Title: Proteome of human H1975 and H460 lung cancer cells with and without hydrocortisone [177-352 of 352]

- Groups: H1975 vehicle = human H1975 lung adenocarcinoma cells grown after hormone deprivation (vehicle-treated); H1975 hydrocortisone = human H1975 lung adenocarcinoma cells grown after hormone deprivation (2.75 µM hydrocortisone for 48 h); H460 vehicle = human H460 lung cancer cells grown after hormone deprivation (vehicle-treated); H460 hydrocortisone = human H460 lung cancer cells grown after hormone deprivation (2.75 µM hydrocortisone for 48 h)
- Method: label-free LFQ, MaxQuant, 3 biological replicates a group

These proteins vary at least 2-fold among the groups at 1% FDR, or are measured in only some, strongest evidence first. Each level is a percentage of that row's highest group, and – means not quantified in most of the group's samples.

Gene	H1975 vehicle	H1975 hydrocortisone	H460 vehicle	H460 hydrocortisone
HNRNPUL1	35	37	100	86
YWHAZ	100	92	36	48
NLN	29	48	100	99
TUBA4A	89	100	34	49
GCLM	34	38	89	100
ANXA4	76	100	29	26
FUBP1	33	33	100	94
AARS1	82	100	32	43
AK1	100	66	31	39
MYOF	45	39	97	100
PTPN23	100	90	33	34
HSPBP1	95	100	30	31
TRIP6	100	87	24	24
SPTLC2	100	91	25	37
HPRT1	99	100	39	41
ALDH1B1	93	100	48	36
ZCCHC8	27	24	100	86
P3H1	34	50	100	80
NPC2	100	71	39	26
SIN3A	50	35	100	95
BYSL	26	50	100	80
PHGDH	34	41	88	100
KPNA4	100	98	39	44
SCAMP3	38	46	100	80
TBL1XR1	100	91	39	40
CPOX	88	100	38	39
CKAP4	31	31	97	100
SRI	94	100	29	44
YKT6	100	88	–	26
SHMT1	100	84	–	27
PPP6R3	91	100	–	34
PPP1R9B	29	27	100	54
ZMPSTE24	36	47	100	89
CTNNB1	99	100	46	40
NSA2	–	33	100	86
MYL6	100	90	28	29
WDR1	86	100	38	43
PSAT1	32	36	85	100
PDLIM1	100	95	41	32
DIMT1	34	34	100	98
PDLIM5	38	40	100	84
NNMT	35	100	–	–
SNX8	59	100	32	47
MTHFD1	75	100	41	45
TIMM50	49	36	91	100
TWF1	100	76	32	38
YWHAQ	100	75	41	43
CTSB	100	68	30	33
PPT1	37	34	85	100
RBM42	41	32	100	79
RPS27L	–	28	100	91
GOLPH3	86	100	43	34
BAG5	78	100	38	28
DCTN1	79	100	38	36
PC	69	100	38	43
IDH2	100	98	41	47
TGFBI	100	81	34	33
IGF2R	36	37	87	100
NT5DC1	43	32	93	100
BRIX1	35	37	90	100
CISD1	46	41	100	100
MACROH2A1	45	42	100	86
CFL1	100	94	44	39
DYNC1I2	100	98	37	55
TMA16	37	31	91	100
ATP6V1F	83	100	43	33
CCAR1	45	45	100	86
EEF2	90	100	45	44
MAPK1	99	100	42	39
EZR	67	100	41	38
IARS2	44	42	96	100
ACSL1	40	84	36	100
CTSZ	38	42	91	100
PYCR1	42	52	91	100
NPM3	35	41	100	76
PFKP	78	100	42	45
MCAM	36	45	100	89
IMPDH2	91	100	46	46
DYNC1LI2	100	81	44	39
PFN1	81	100	47	49
LBR	42	40	100	95
FABP5	87	100	36	36
SERPINB5	38	38	100	100
UBE2H	100	77	44	40
GPD2	47	43	100	99
ACAA2	39	48	100	91
QARS1	92	100	42	49
MSN	84	100	41	47
FHOD1	59	100	36	49
DYNLT1	99	100	43	54
MYH10	100	90	43	44
PRDX2	87	100	41	52
GET3	95	100	44	46
PSMF1	100	93	36	38
NOL7	47	45	100	96
HSD17B10	48	48	94	100
DNTTIP2	49	44	100	89
SLFN5	100	77	39	–
PGAM5	43	56	85	100
RAB18	43	40	100	94
BUD23	39	42	100	83
PITPNB	100	100	52	39
PPAN	38	48	100	76
TUBB4B	100	97	46	56
RAD23A	100	82	46	39
TUBB8/TUBB8B	61	100	37	46
RAB5B	100	69	37	37
VPS4B	100	87	50	42
UBXN4	43	43	90	100
PIN1	97	100	37	47
CTSD	100	99	47	58
SLC2A1	46	43	100	68
PMVK	100	72	–	37
PSMB5	39	65	96	100
KARS1	94	100	47	46
AK4	99	100	46	45
POR	95	100	51	46
TKT	53	50	98	100
CEBPZ	41	49	100	92
PGRMC1	50	40	100	93
FAH	71	100	40	49
IPO7	95	100	41	42
TUBA1C	100	100	40	41
ALDOA	77	100	49	54
CDC42BPB	67	100	–	40
PPP3R1	100	65	38	45
COPZ1	95	100	46	57
HIP1R	57	100	51	39
PDCD6IP	100	99	44	49
CANX	45	42	91	100
PCYOX1	41	50	88	100
DDX19A	100	98	48	53
ATXN10	100	94	50	43
SART3	46	48	82	100
RRP1	45	45	100	88
EBNA1BP2	48	43	100	99
MPDU1	46	43	84	100
AGFG1	47	45	95	100
PRDX1	50	55	91	100
CDC42	100	88	45	53
LIG3	42	53	83	100
PKM	100	94	49	48
UBE2L3	100	93	50	47
PRPF31	87	100	47	43
RALA	89	100	45	52
PPA2	53	43	86	100
ERBIN	100	88	52	42
OTUB1	84	100	56	44
ANP32E	42	42	100	81
ARF4	90	100	46	49
RSL24D1	44	56	100	69
NGDN	44	46	100	83
CLIC1	92	100	48	47
CBX3	94	100	54	44
AP3D1	100	99	46	59
CISD2	46	43	100	97
TRAP1	49	59	93	100
DDX52	44	44	82	100
RRP1B	49	54	100	91
CSTB	79	100	46	50
GNA11	99	100	45	47
PPIA	97	100	49	51
IDH3G	44	50	84	100
HSP90AA1	90	100	50	51
ETFA	47	52	100	100
AHSA1	80	100	46	45
OAT	100	85	47	47
TMEM33	47	53	96	100
CAPZA2	83	100	49	50
FKBP11	49	47	100	67
NOC2L	54	47	100	95
TRIP12	47	50	100	94
CYB5R3	100	97	49	52
SEPTIN7	90	100	49	57
PSMC2	91	100	50	63
LMNB1	51	49	100	92